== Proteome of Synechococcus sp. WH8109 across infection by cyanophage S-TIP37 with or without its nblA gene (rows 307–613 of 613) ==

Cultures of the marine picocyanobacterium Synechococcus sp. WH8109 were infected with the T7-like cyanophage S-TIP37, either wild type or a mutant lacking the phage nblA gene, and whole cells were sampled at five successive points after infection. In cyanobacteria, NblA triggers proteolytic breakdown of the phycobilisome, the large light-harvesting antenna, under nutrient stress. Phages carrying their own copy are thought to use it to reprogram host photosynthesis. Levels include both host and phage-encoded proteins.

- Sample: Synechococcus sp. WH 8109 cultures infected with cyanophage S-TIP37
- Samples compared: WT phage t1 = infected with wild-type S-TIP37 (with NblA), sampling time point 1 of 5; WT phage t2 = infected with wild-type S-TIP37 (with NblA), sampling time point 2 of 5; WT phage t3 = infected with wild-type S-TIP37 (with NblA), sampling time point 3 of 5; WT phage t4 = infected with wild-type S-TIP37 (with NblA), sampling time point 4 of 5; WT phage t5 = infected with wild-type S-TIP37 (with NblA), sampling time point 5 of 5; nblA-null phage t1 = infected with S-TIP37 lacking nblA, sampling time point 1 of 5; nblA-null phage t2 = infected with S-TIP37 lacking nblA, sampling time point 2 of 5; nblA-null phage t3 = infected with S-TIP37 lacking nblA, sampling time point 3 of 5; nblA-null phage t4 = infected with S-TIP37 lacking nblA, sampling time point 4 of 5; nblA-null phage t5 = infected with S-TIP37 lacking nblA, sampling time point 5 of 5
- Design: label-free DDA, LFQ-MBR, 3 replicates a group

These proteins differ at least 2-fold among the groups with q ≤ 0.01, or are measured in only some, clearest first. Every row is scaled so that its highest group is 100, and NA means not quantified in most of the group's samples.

symbol,protein,WT phage t1,WT phage t2,WT phage t3,WT phage t4,WT phage t5,nblA-null phage t1,nblA-null phage t2,nblA-null phage t3,nblA-null phage t4,nblA-null phage t5
Syncc8109_1467,Activator of the histidine kinase NblS,100,70,40,28,38,89,50,27,29,36
Syncc8109_1395,,34,26,39,90,100,32,35,40,48,36
ndhI,NAD(P)H-quinone oxidoreductase subunit I,36,38,52,71,100,37,38,47,46,48
Syncc8109_0867,DUF1230 family protein,13,14,17,41,100,12,23,NA,NA,NA
ndhN,NAD(P)H-quinone oxidoreductase subunit N,46,47,69,79,100,43,51,61,58,58
Syncc8109_0082,Uncharacterized protein,93,37,37,42,19,100,42,NA,20,24
Syncc8109_1392,Glyoxalase-like domain-containing protein,39,53,NA,NA,NA,100,14,NA,NA,10
mreC,Cell shape-determining protein MreC,42,43,62,86,100,40,45,50,51,53
Syncc8109_1741,Uncharacterized protein,100,79,96,51,32,86,90,78,67,73
Syncc8109_1754,DUF4278 domain-containing protein,29,60,72,49,18,51,84,100,98,60
Syncc8109_1909,Uncharacterized protein,100,13,36,71,26,95,31,20,16,16
crtH,prolycopene isomerase,41,51,66,93,100,44,55,51,60,54
Syncc8109_0615,Uncharacterized protein,45,45,80,86,100,42,55,65,59,59
bolA,BolA family protein,100,34,8,8,NA,64,14,6,14,11
acsF,Magnesium-protoporphyrin IX monomethyl ester [oxidative] cyclase,40,40,47,67,100,38,36,33,38,47
Syncc8109_2441,Putative riboflavin-specific deaminase,14,31,63,100,NA,32,48,57,61,53
Syncc8109_1188,Esterase/lipase/thioesterase family active site protein,39,46,73,94,100,39,52,53,59,53
Syncc8109_0270,Cob(I)alamin adenosyltransferase,44,24,19,45,29,39,32,40,74,100
Syncc8109_2338,DUF883 domain-containing protein,26,23,57,59,100,23,27,35,36,33
Syncc8109_2324,Lipoprotein,38,43,38,73,100,25,27,21,20,30
Syncc8109_0313,Elongator protein 3/MiaB/NifB,37,38,73,100,78,38,49,64,59,54
Syncc8109_0620,Phosphoesterase,33,24,48,81,100,30,NA,NA,NA,NA
psbJ,Photosystem II reaction center protein J,34,36,49,58,100,30,41,46,41,41
Syncc8109_0544,Aldehyde dehydrogenase,41,42,67,100,97,46,57,68,68,63
rffM,"Glycosyl transferase, WecB/TagA/CpsF family",20,18,48,61,100,22,27,27,44,37
tpiA,Triosephosphate isomerase,100,86,54,52,46,97,66,53,57,58
Syncc8109_2004,Uncharacterized protein,54,57,76,53,32,64,83,100,90,83
hemH,Ferrochelatase,42,45,61,94,100,43,54,58,61,58
tatA,Sec-independent protein translocase protein TatA,27,33,54,74,100,21,34,40,38,40
fldA,Flavodoxin,99,89,57,53,46,100,74,53,57,66
Syncc8109_1939,Winged helix-turn-helix DNA-binding domain-containing protein,42,45,74,100,84,40,51,55,56,55
Syncc8109_0136,Uncharacterized protein,96,100,71,56,30,83,62,39,41,48
Syncc8109_1878,Uncharacterized protein,21,22,49,71,100,23,37,33,36,34
ndhO,NAD(P)H-quinone oxidoreductase subunit O,50,49,70,85,100,46,53,66,60,64
Syncc8109_1883,Enoyl-CoA hydratase,94,93,38,15,NA,100,48,38,44,40
pebA,"15,16-dihydrobiliverdin:ferredoxin oxidoreductase",100,81,54,46,28,78,54,32,43,60
Syncc8109_0631,Zinc metalloprotease,NA,NA,24,60,100,NA,NA,NA,NA,NA
Syncc8109_0845,Inverse autotransporter beta-domain domain-containing protein,45,44,49,58,100,42,45,44,47,49
pyrD,Dihydroorotate dehydrogenase (quinone),45,42,75,100,79,44,56,61,61,55
ppa,inorganic diphosphatase,95,58,40,42,24,100,68,47,56,59
hli3,,29,35,54,71,100,27,28,36,35,31
Syncc8109_1007,Putative kinase,76,10,60,56,100,43,40,64,24,21
tktA,Transketolase,90,98,57,46,52,100,90,74,77,83
Syncc8109_0121,AB hydrolase-1 domain-containing protein,41,29,59,100,75,36,41,56,60,49
Syncc8109_0443,50S ribosomal protein L29,100,92,66,56,44,90,79,63,66,59
cysE,Serine acetyltransferase,38,42,61,81,100,35,36,44,41,41
Syncc8109_2536,Magnesium protoporphyrin IX methyltransferase,47,52,72,100,99,50,60,72,74,73
Syncc8109_1872,DUF4359 domain-containing protein,34,34,50,77,100,26,31,31,34,38
Syncc8109_2011,Coenzyme Q-binding protein COQ10 START domain-containing protein,39,32,62,100,47,30,33,23,40,32
solA,Putative sarcosine oxidase,100,73,46,53,52,97,65,45,49,52
Syncc8109_2087,Uncharacterized protein,100,88,61,44,40,97,70,56,53,61
Syncc8109_0224,YprB ribonuclease H-like domain-containing protein,47,39,59,100,83,56,61,63,64,58
psaF,Photosystem I reaction center subunit III,26,32,48,74,100,27,37,42,40,38
dacA,Diadenylate cyclase,NA,NA,27,57,100,NA,NA,NA,22,19
Syncc8109_1751,DUF4278 domain-containing protein,84,39,43,82,NA,100,76,57,31,21
Syncc8109_2197,Uncharacterized protein,100,62,50,58,35,88,45,37,42,48
Syncc8109_0583,Uncharacterized protein,100,74,79,86,17,62,48,24,32,42
Syncc8109_0751,DUF3153 domain-containing protein,NA,34,66,100,93,34,28,27,35,33
Syncc8109_0863,DUF3386 domain-containing protein,100,80,62,56,44,92,65,53,54,57
Syncc8109_1658,Glucokinase,100,78,61,58,39,79,68,65,60,64
cysK,Cysteine synthase,100,89,57,56,46,100,79,58,64,69
lpxB,Lipid-A-disaccharide synthase,47,50,70,100,93,46,45,50,59,56
int,Integrase,43,58,67,74,100,68,63,65,60,60
chlL,Light-independent protochlorophyllide reductase iron-sulfur ATP-binding protein,89,75,53,53,52,100,79,59,50,48
Syncc8109_0283,Uncharacterized protein,100,58,48,43,32,70,41,29,22,25
urtD,Putative ATP-binding subunit of urea ABC transport system,51,57,71,92,100,45,60,56,61,63
Syncc8109_0184,"Selenide,water dikinase",35,31,51,100,91,34,40,48,47,48
Syncc8109_1294,Flavin reductase like domain-containing protein,100,75,51,60,58,92,60,44,46,54
Syncc8109_1822,Bile acid beta-glucosidase,100,97,26,14,27,88,39,32,18,47
Syncc8109_1854,Phasin family protein,50,52,60,75,100,46,50,46,48,49
chlN,Light-independent protochlorophyllide reductase subunit N,100,81,54,44,47,100,79,54,54,53
Syncc8109_1657,DUF1824 domain-containing protein,100,86,67,62,48,89,60,52,48,51
Syncc8109_2355,HIT (Histidine triad) family protein,98,86,60,72,55,100,63,46,46,55
Syncc8109_1745,Putative phycobilisome linker polypeptide,20,33,37,59,100,25,33,41,33,39
ureA,Urease subunit gamma,74,43,9,12,14,100,56,42,25,36
Syncc8109_2091,Alpha/beta hydrolase superfamily protein,NA,NA,NA,67,100,10,NA,NA,NA,NA
Syncc8109_2319,Uncharacterized protein,36,41,47,59,100,28,41,52,46,42
Syncc8109_0238,DUF3155 domain-containing protein,85,65,100,73,52,75,58,61,49,37
Syncc8109_1592,Short-chain dehydrogenase/reductase (SDR) superfamily,47,46,71,100,98,48,56,62,61,63
Syncc8109_2373,Rho termination factor-like N-terminal domain-containing protein,55,52,91,100,80,45,52,56,47,45
Syncc8109_0945,Addiction module antitoxin RelB,87,100,68,54,41,85,55,28,28,32
Syncc8109_0898,Cell death suppressor protein Lls1-like protein,22,22,37,68,100,26,27,33,36,30
hemC,Porphobilinogen deaminase,100,87,53,57,42,100,69,44,48,55
Syncc8109_0568,Putative glutathione S-transferase,41,48,70,100,92,43,71,73,74,66
hli5,Putative high light inducible protein,45,32,41,48,61,87,69,96,90,100
cbbL,Ribulose bisphosphate carboxylase large chain,41,53,64,82,100,54,69,71,72,71
STIP37_3,Uncharacterized protein,42,81,76,62,100,57,95,88,91,88
Syncc8109_0118,Glutathione peroxidase,85,65,51,55,52,100,64,48,48,55
rfbC,"dTDP-4-dehydrorhamnose 3,5-epimerase",95,77,53,58,47,100,61,46,46,59
Syncc8109_0905,DUF3764 domain-containing protein,100,67,55,44,36,80,50,36,40,46
glgB,"1,4-alpha-glucan branching enzyme GlgB",82,80,59,48,62,91,97,88,100,99
Syncc8109_0266,Uncharacterized protein,43,43,70,100,77,46,56,57,59,63
Syncc8109_0048,Uncharacterized protein,100,31,30,32,NA,69,16,NA,NA,15
hisF,Imidazole glycerol phosphate synthase subunit HisF,80,61,48,100,78,80,63,41,49,57
Syncc8109_1685,Peptidase metallopeptidase domain-containing protein,47,54,96,100,68,46,69,87,81,77
menD,2-succinyl-5-enolpyruvyl-6-hydroxy-3-cyclohexene-1-carboxylate synthase,34,37,29,28,100,34,39,48,39,42
Syncc8109_0500,"HAD-superfamily hydrolase subfamily IA, variant 3",100,83,61,72,28,92,66,32,39,55
Syncc8109_1649,Cation diffusion facilitator family transporter,NA,NA,22,41,100,NA,NA,NA,NA,NA
crtL,"Lycopene cyclase, beta and epsilon",43,54,64,77,100,46,60,72,65,67
Syncc8109_2320,Uncharacterized protein,97,85,55,53,37,100,64,47,40,42
Syncc8109_0852,Putative high light inducible protein,45,44,61,75,100,58,68,68,56,52
Syncc8109_1408,Uncharacterized protein,100,63,56,61,32,92,50,44,46,47
Syncc8109_1032,Uncharacterized protein,20,12,49,100,58,42,41,61,51,40
ubiH,Putative 2-octaprenyl-6-methoxyphenol 4-monooxygenase UbiH,22,29,37,58,100,19,27,26,28,34
nblS,histidine kinase,NA,NA,26,68,100,NA,NA,22,19,NA
Syncc8109_1257,thioredoxin-dependent peroxiredoxin,100,79,62,59,48,90,58,58,62,65
Syncc8109_1926,Lipoprotein,NA,NA,18,34,100,NA,NA,NA,NA,NA
Syncc8109_0340,Cupin 2 conserved barrel domain-containing protein,100,50,NA,NA,NA,62,NA,NA,30,24
Syncc8109_0587,Uncharacterized protein,100,77,58,49,42,75,49,32,33,43
STIP37_50,HNH endonuclease,NA,17,64,44,100,NA,29,67,40,49
Syncc8109_0589,DUF3303 domain-containing protein,100,79,52,42,37,94,77,58,72,65
Syncc8109_1445,Organic solvent tolerance-like N-terminal domain-containing protein,40,37,73,76,100,36,42,55,50,50
gcsH,Glycine cleavage system H protein,89,100,62,38,39,73,51,39,31,32
hemF,Oxygen-dependent coproporphyrinogen-III oxidase,50,57,87,100,71,44,63,70,68,65
Syncc8109_2362,Uncharacterized protein,48,46,59,54,100,51,41,69,74,68
Syncc8109_0046,Methyl-accepting chemotaxis protein,100,79,64,37,31,86,65,52,60,74
Syncc8109_2038,Cyanobacterial aminoacyl-tRNA synthetase CAAD domain-containing protein,27,36,40,51,100,24,38,34,34,36
Syncc8109_2042,Methyltransferase,35,36,66,100,33,39,54,58,57,44
Syncc8109_0018,BaiN-like insert domain-containing protein,44,45,63,100,89,43,52,70,67,57
hisA,1-(5-phosphoribosyl)-5-[(5-phosphoribosylamino)methylideneamino] imidazole-4-carboxamide isomerase,100,79,50,62,55,91,59,45,45,53
Syncc8109_1667,Uncharacterized protein,49,44,64,98,100,35,49,42,36,41
Syncc8109_2674,DUF1830 domain-containing protein,100,92,38,22,NA,76,42,47,50,28
aroQ,3-dehydroquinate dehydratase,64,56,28,24,33,100,32,38,29,70
comB,Probable 2-phosphosulfolactate phosphatase,97,100,59,52,43,90,77,50,51,58
Syncc8109_2763,DUF1400 domain-containing protein,32,31,40,66,100,32,31,34,37,38
Syncc8109_1039,Putative porin,40,38,41,64,100,38,32,34,42,30
Syncc8109_0850,DUF2949 domain-containing protein,28,19,100,53,NA,NA,39,62,55,49
Syncc8109_0756,Precorrin-6X reductase,37,31,37,49,100,31,31,44,39,19
Syncc8109_1850,RNA polymerase sigma factor,65,48,43,63,55,60,38,59,73,100
ureE,Urease accessory protein UreE,100,92,60,54,46,94,76,60,61,56
Syncc8109_1677,Uncharacterized protein,100,76,68,63,44,98,76,65,55,60
STIP37_1,Uncharacterized protein,41,42,43,56,100,66,57,62,67,67
Syncc8109_1404,DUF3531 domain-containing protein,100,61,29,25,34,89,54,56,53,56
pabA,Glutamine amidotransferase of anthranilate synthase or para-aminobenzoate synthase,100,87,53,54,24,89,70,39,42,65
plsX,Phosphate acyltransferase,50,56,65,99,100,50,55,60,63,64
Syncc8109_1207,Uncharacterized protein,95,100,64,39,37,79,58,51,53,64
Syncc8109_1398,Uncharacterized protein,100,62,NA,NA,23,83,55,NA,26,26
Syncc8109_2316,Uncharacterized protein,32,35,96,95,55,27,44,100,61,70
rluD,Pseudouridine synthase,50,45,77,100,91,55,74,75,74,71
Syncc8109_1037,CYTH domain-containing protein,100,70,66,55,50,82,55,32,33,36
Syncc8109_0496,DUF2470 domain-containing protein,92,75,66,67,57,100,69,50,51,49
cobA,uroporphyrinogen-III C-methyltransferase,100,93,60,48,39,85,76,53,51,61
Syncc8109_1706,Plastoquinol terminal oxidase,38,49,38,61,100,45,39,36,35,44
Syncc8109_2386,DUF1400 domain-containing protein,52,62,76,69,100,49,51,67,61,70
alr,Alanine racemase,92,80,49,49,48,100,71,63,64,59
Syncc8109_1014,"Divinyl chlorophyllide a 8-vinyl-reductase, chloroplastic",46,39,44,94,100,47,63,56,58,62
Syncc8109_1178,Uncharacterized protein,100,96,72,62,40,94,81,59,64,71
Syncc8109_1843,Uncharacterized protein,100,91,64,46,51,94,72,57,58,61
Syncc8109_2046,DUF3370 domain-containing protein,56,63,57,51,42,54,58,100,90,87
Syncc8109_0780,Ionotropic glutamate receptor,NA,NA,NA,29,100,NA,NA,NA,NA,NA
Syncc8109_0908,NTP pyrophosphohydrolase MazG putative catalytic core domain-containing protein,100,98,78,63,47,98,71,41,50,58
Syncc8109_0043,Penicillin amidase,93,70,64,51,41,100,68,60,60,64
Syncc8109_1080,ABM domain-containing protein,100,63,45,59,49,84,59,34,33,43
Syncc8109_1133,Proline-tRNA ligase/ class II/ C-terminal domain containing protein,100,47,NA,NA,NA,88,53,42,40,24
petE,Type I copper blue protein: plastocyanin,100,99,62,50,63,91,70,56,56,64
atpH,ATP synthase subunit delta,47,51,63,59,100,46,46,59,54,56
Syncc8109_0809,N-acetyltransferase domain-containing protein,48,52,72,100,72,42,56,68,54,53
Syncc8109_0154,NADH dehydrogenase I subunit NdhS,100,91,60,38,44,99,56,46,60,72
glyA,Serine hydroxymethyltransferase,92,82,50,51,56,100,77,66,68,70
Syncc8109_2031,Uncharacterized protein,100,75,60,62,43,84,74,65,59,65
Syncc8109_1208,Exonuclease involved in mRNA processing,82,76,87,96,31,78,86,94,100,93
cysC,Adenylyl-sulfate kinase,100,76,52,61,49,94,62,51,57,66
Syncc8109_0770,Putative dihydroorotase,81,86,77,58,42,88,94,87,89,100
Syncc8109_0207,Thioredoxin domain-containing protein,25,27,NA,100,NA,18,NA,NA,NA,43
Syncc8109_1932,Putative L-cysteine/cystine lyase,75,52,41,48,43,100,68,47,58,59
Syncc8109_1183,Uncharacterized protein,100,40,NA,22,NA,91,NA,NA,NA,NA
Syncc8109_1976,Aldehyde decarbonylase,100,68,42,38,37,82,52,40,39,47
Syncc8109_0123,Putative fructokinase,100,60,51,68,63,86,52,38,43,46
Syncc8109_1720,YjgF-like protein,62,52,25,47,46,100,60,40,47,46
ftrV,"Putative ferredoxin-thioredoxin reductase, variable chain",100,82,62,49,42,82,65,46,51,58
Syncc8109_1553,N-acetylmuramoyl-L-alanine amidase,47,46,72,99,100,43,55,62,60,57
Syncc8109_1060,Putative porin,65,59,52,56,100,63,53,43,51,48
mhpC,"Putative 2-hydroxy-6-oxohepta-2,4-dienoate hydrolase",35,34,43,100,72,44,62,67,61,57
Syncc8109_2753,Uncharacterized protein,100,83,62,57,60,89,68,49,54,60
Syncc8109_1232,Clp protease adaptor,100,92,77,65,55,81,58,54,41,52
Syncc8109_1405,,47,44,60,92,100,50,44,55,62,56
Syncc8109_0164,AB hydrolase-1 domain-containing protein,62,56,77,100,79,49,55,64,61,58
Syncc8109_0811,DUF3727 domain-containing protein,90,84,39,48,52,100,23,61,28,71
fabF,3-oxoacyl-[acyl-carrier-protein] synthase 2,79,83,51,46,62,100,75,63,66,73
Syncc8109_0812,HAD-superfamily phosphatase subfamily IIIA,44,43,67,100,78,44,52,51,60,60
Syncc8109_0972,Nif11 domain-containing protein,52,67,100,84,86,47,67,79,75,79
Syncc8109_0841,DUF3038 domain-containing protein,47,51,75,100,85,47,56,67,69,65
Syncc8109_2070,Ferredoxin,95,71,65,68,40,100,90,62,52,65
Syncc8109_1128,Uncharacterized protein,100,35,NA,33,NA,62,NA,NA,NA,33
pebB,Phycoerythrobilin:ferredoxin oxidoreductase,100,75,55,52,53,89,52,43,42,45
Syncc8109_2637,Protein phosphatase,100,77,58,52,49,75,54,49,46,47
Syncc8109_0990,N-acetyltransferase domain-containing protein,46,54,72,100,82,40,47,47,53,45
ndhD1,NAD(P)H-quinone oxidoreductase chain 4,NA,NA,32,54,100,30,40,NA,24,57
Syncc8109_0026,Nucleoid-associated protein Syncc8109_0026,96,100,62,42,33,69,61,37,45,48
thiL,Thiamine-monophosphate kinase,97,69,49,51,51,100,63,57,61,62
dnaJ3,Heat shock protein DnaJ-like protein,54,58,85,100,68,49,61,84,79,72
maf,Nucleoside triphosphate pyrophosphatase,75,62,48,61,50,100,67,40,43,51
Syncc8109_1839,ABM domain-containing protein,100,81,53,35,56,80,66,38,46,52
Syncc8109_0160,Uncharacterized protein,100,86,64,59,49,81,73,57,57,51
Syncc8109_0712,Short chain dehydrogenase,NA,31,63,74,100,45,49,63,65,61
Syncc8109_1518,Uncharacterized protein,100,87,54,39,39,95,47,58,50,59
dapA,4-hydroxy-tetrahydrodipicolinate synthase,92,77,59,50,54,100,77,71,72,75
crtQ,"9,9'-di-cis-zeta-carotene desaturase",47,46,46,67,100,45,50,45,48,54
Syncc8109_0010,Transporter,NA,NA,28,71,100,NA,NA,NA,NA,NA
Syncc8109_1262,Inositol-1-monophosphatase,100,75,52,59,57,91,69,50,55,55
Syncc8109_1470,Small GTP-binding protein domain protein,NA,100,20,23,30,47,NA,NA,NA,NA
ispD,2-C-methyl-D-erythritol 4-phosphate cytidylyltransferase,100,86,58,55,40,100,70,59,48,57
Syncc8109_0560,Putative ring-cleaving dioxygenase,100,96,65,60,48,95,71,83,79,81
Syncc8109_0204,NUDIX hydrolase,100,79,80,37,39,84,76,54,54,61
recD,"Putative exodeoxyribonuclease V, alpha subunit RecD",50,52,73,100,91,54,67,68,79,71
Syncc8109_2751,DUF3134 domain-containing protein,71,100,70,39,34,92,82,74,87,69
Syncc8109_1097,Uncharacterized protein,NA,NA,32,81,100,NA,NA,NA,NA,NA
Syncc8109_2237,EVE domain-containing protein,99,100,69,51,50,93,70,69,60,69
Syncc8109_0555,tRNA-(MS(2)IO(6)A)-hydroxylase-like protein,100,79,53,32,34,67,72,68,61,40
lysM,Peptidoglycan-binding LysM,49,54,79,100,78,47,66,81,84,86
STIP37_8,Uncharacterized protein,48,100,39,26,46,74,57,48,60,77
Syncc8109_0559,Delta-aminolevulinic acid dehydratase,87,100,57,45,48,86,91,74,77,95
Syncc8109_0891,Transglycosylase SLT domain-containing protein,40,49,81,100,65,44,59,78,80,65
Syncc8109_1519,Uncharacterized protein,100,89,48,40,42,87,63,42,48,51
menG,"2-phytyl-1,4-naphtoquinone methyltransferase",60,55,81,100,70,50,57,56,60,62
Syncc8109_1628,CP12 domain-containing protein,88,100,51,43,45,71,74,50,47,48
aroK,Shikimate kinase,100,67,57,62,45,73,51,57,43,54
Syncc8109_0639,DUF2808 domain-containing protein,46,30,63,67,68,51,70,100,97,82
metG,Methionine--tRNA ligase,100,97,49,53,79,80,75,63,62,68
Syncc8109_1645,Uncharacterized protein,100,79,67,76,44,80,52,54,35,49
Syncc8109_0145,Spore coat protein CotB,78,66,55,76,74,100,64,47,50,58
tyrA,chorismate mutase,87,62,41,49,42,100,61,44,41,55
Syncc8109_1403,Ribosomal RNA small subunit methyltransferase E,60,50,75,99,100,49,59,68,66,58
recN,DNA repair protein RecN,67,86,49,28,NA,49,67,100,62,59
Syncc8109_0285,Isoleucyl-tRNA synthetase,NA,NA,39,57,100,NA,NA,NA,NA,NA
menC,o-succinylbenzoate synthase,92,83,81,76,44,100,69,61,57,77
mobA,Molybdopterin-guanine dinucleotide biosynthesis protein A,100,NA,NA,NA,NA,61,36,28,32,NA
pcxA,Proton extrusion protein PxcA,NA,NA,NA,39,100,NA,40,43,41,36
metB,Cystathionine gamma-synthase,80,83,56,47,70,100,68,69,70,64
Syncc8109_1399,Light-independent protochlorophyllide reductase subunit B-like C-terminal domain-containing protein,100,84,56,39,NA,70,60,40,45,47
Syncc8109_0578,Uncharacterized protein,100,67,66,68,55,62,42,49,49,50
Syncc8109_1142,RNA-binding protein,59,93,52,31,52,100,51,44,44,47
bioA,Adenosylmethionine-8-amino-7-oxononanoate aminotransferase,97,91,58,49,62,100,78,62,66,62
trxA,Thioredoxin,100,70,54,41,35,87,55,40,37,40
Syncc8109_2575,DUF3747 domain-containing protein,40,46,100,97,61,43,61,69,62,54
uppS,Isoprenyl transferase,100,87,44,53,90,80,48,72,66,65
tpx,Thioredoxin peroxidase,79,100,58,45,58,83,80,73,70,80
Syncc8109_2711,carbonic anhydrase,100,57,53,66,68,100,50,49,58,70
Syncc8109_2400,Nif11 domain-containing protein,100,100,75,65,43,98,80,75,55,57
Syncc8109_2517,CYTH domain-containing protein,95,83,64,70,49,100,65,52,54,64
Syncc8109_0912,Uncharacterized protein,46,63,100,99,79,46,71,80,84,73
Syncc8109_1543,Uncharacterized protein,49,46,47,59,73,51,44,54,74,100
hisH,"Imidazole glycerol phosphate synthase, glutamine amidotransferase subunit",96,82,59,90,74,100,69,48,70,66
lpxC,UDP-3-O-acyl-N-acetylglucosamine deacetylase,93,82,50,55,61,100,60,53,50,63
Syncc8109_1382,Uncharacterized protein,100,37,NA,NA,NA,55,NA,NA,NA,NA
Syncc8109_1227,Uncharacterized protein,100,80,41,52,66,88,64,47,57,53
Syncc8109_0346,NlpC/P60 domain-containing protein,42,35,59,100,77,55,65,73,72,65
Syncc8109_1429,Putative uracil phosphoribosyltransferase,100,68,53,61,32,81,36,33,47,41
rfbD,dTDP-4-dehydrorhamnose reductase,100,85,56,49,57,95,70,73,75,87
dnaQ,"Putative DNA polymerase III, epsilon subunit",81,84,77,65,46,68,88,93,100,97
Syncc8109_1331,Co-chaperone DjlA N-terminal domain-containing protein,79,68,66,97,100,65,66,49,60,58
Syncc8109_1074,Gamma-glutamyltransferase,47,64,95,55,NA,49,66,96,100,96
Syncc8109_0975,Uncharacterized protein,100,55,98,75,54,76,39,58,49,50
Syncc8109_1977,Creatininase,86,69,57,41,NA,100,88,81,78,78
Syncc8109_0220,Glutamate dehydrogenase/leucine dehydrogenase-like protein,87,94,62,49,54,100,79,59,76,76
Syncc8109_1780,Uncharacterized protein,100,56,NA,NA,NA,94,NA,NA,NA,42
Syncc8109_1863,(4Fe-4S)-binding protein,100,91,58,46,38,82,67,51,57,71
Syncc8109_0930,Uncharacterized protein,100,74,77,39,NA,97,NA,NA,NA,59
Syncc8109_2193,Helix-hairpin-helix motif family protein,52,48,70,100,72,53,59,67,68,66
Syncc8109_0983,Uncharacterized protein,100,38,NA,NA,NA,54,NA,NA,NA,35
Syncc8109_2267,Fe2OG dioxygenase domain-containing protein,100,69,37,42,47,99,52,50,56,50
Syncc8109_0135,Uncharacterized protein,53,100,94,47,NA,55,39,77,61,64
mutT,NUDIX hydrolase family protein,100,90,70,70,47,72,50,52,60,49
ycf44,Cytochrome c biogenesis protein CcsB,NA,NA,NA,45,100,NA,NA,NA,NA,NA
Syncc8109_2627,SprT-like domain-containing protein,51,52,70,98,100,53,55,62,65,49
rsfS,Ribosomal silencing factor RsfS,69,100,75,49,48,61,65,59,57,57
Syncc8109_0585,DUF3288 domain-containing protein,100,87,77,56,50,88,87,79,58,60
Syncc8109_1117,Uncharacterized protein,95,100,70,61,44,78,51,65,45,54
ybeY,Endoribonuclease YbeY,100,70,55,58,38,79,58,57,66,57
Syncc8109_1696,YciI-like protein,100,83,57,52,53,65,54,40,42,47
Syncc8109_0477,Phage integrase family protein,100,47,NA,NA,NA,75,NA,NA,NA,NA
rsuA,Pseudouridine synthase,51,46,59,100,87,57,60,58,63,59
glnB,"Nitrogen regulatory protein P-II (GlnB, GlnK)",100,97,62,54,47,84,65,56,62,67
rimP,Ribosome maturation factor RimP,43,46,61,70,100,38,46,46,44,45
Syncc8109_2054,"ABC transporter, substrate binding protein",NA,NA,NA,46,100,NA,NA,NA,NA,NA
Syncc8109_0910,YkuD domain-containing protein,65,54,57,43,NA,48,59,87,90,100
codA,Putative cytosine deaminase,47,50,44,70,100,55,61,57,53,61
trmJ,tRNA (cytidine/uridine-2'-O-)-methyltransferase TrmJ,46,42,68,81,NA,53,59,84,65,100
ggpS,Glucosylglycerol-phosphate synthase,85,100,63,45,73,77,75,80,91,68
pfs,adenosylhomocysteine nucleosidase,100,78,63,71,47,96,58,49,61,64
Syncc8109_0476,Uncharacterized protein,100,85,100,73,52,89,61,57,50,49
Syncc8109_0671,Uncharacterized protein,81,67,72,58,55,90,50,74,66,100
hemD,Uroporphyrinogen-III synthase,86,93,64,48,NA,100,59,57,63,67
bioC,Biotin biosynthesis,65,60,76,100,82,58,50,60,56,77
Syncc8109_1838,Putative circadian phase modifier CpmA,59,54,42,59,54,100,70,53,81,71
Syncc8109_0715,Cyanobacteria-specific protein,83,60,54,66,58,100,50,49,52,55
Syncc8109_2714,DUF3598 domain-containing protein,45,51,56,69,100,59,63,60,57,58
hflX,,48,55,62,100,97,56,54,60,59,67
Syncc8109_0701,Uncharacterized protein,100,77,70,71,NA,86,67,45,54,63
ham1,Ham1 protein-like protein,53,48,84,93,100,61,85,85,82,72
Syncc8109_2462,"TPR-repeat protein, specific for cyanobacteria",100,88,74,61,49,71,59,59,58,59
Syncc8109_2123,DUF1823 domain-containing protein,100,81,54,64,49,78,57,52,58,53
Syncc8109_2399,Uncharacterized protein,92,59,55,63,60,91,44,75,78,100
psbV,Photosystem II extrinsic protein V,83,100,66,56,47,91,79,74,72,85
Syncc8109_1211,Thioredoxin domain-containing protein,59,73,53,NA,NA,44,54,100,55,50
Syncc8109_0303,Uncharacterized protein,100,88,77,54,48,81,65,67,70,87
Syncc8109_2721,Uncharacterized protein,91,46,NA,NA,NA,79,52,100,85,80
Syncc8109_0463,Nif11 domain-containing protein,100,97,75,58,54,82,57,49,49,55
glmM,Phosphoglucosamine mutase,69,59,49,64,100,77,76,92,79,81
Syncc8109_2145,NADP-dependent oxidoreductase domain-containing protein,100,76,50,60,64,94,57,49,53,53
Syncc8109_1024,Uncharacterized protein,61,66,71,82,100,68,47,46,59,60
rimI,Putative ribosomal-protein-alanine acetyltransferase,89,84,47,63,64,100,61,65,65,67
Syncc8109_0778,PPC domain-containing protein,53,48,66,83,100,64,49,63,65,69
Syncc8109_2191,DUF1825 domain-containing protein,87,64,100,68,48,54,58,90,75,64
Syncc8109_1217,Putative muramidase,63,68,100,91,67,49,64,71,72,78
trpC,Indole-3-glycerol phosphate synthase,100,99,66,73,61,94,71,50,53,73
Syncc8109_1688,Putative type II alternative RNA polymerase sigma factor,100,75,64,NA,NA,77,79,78,69,74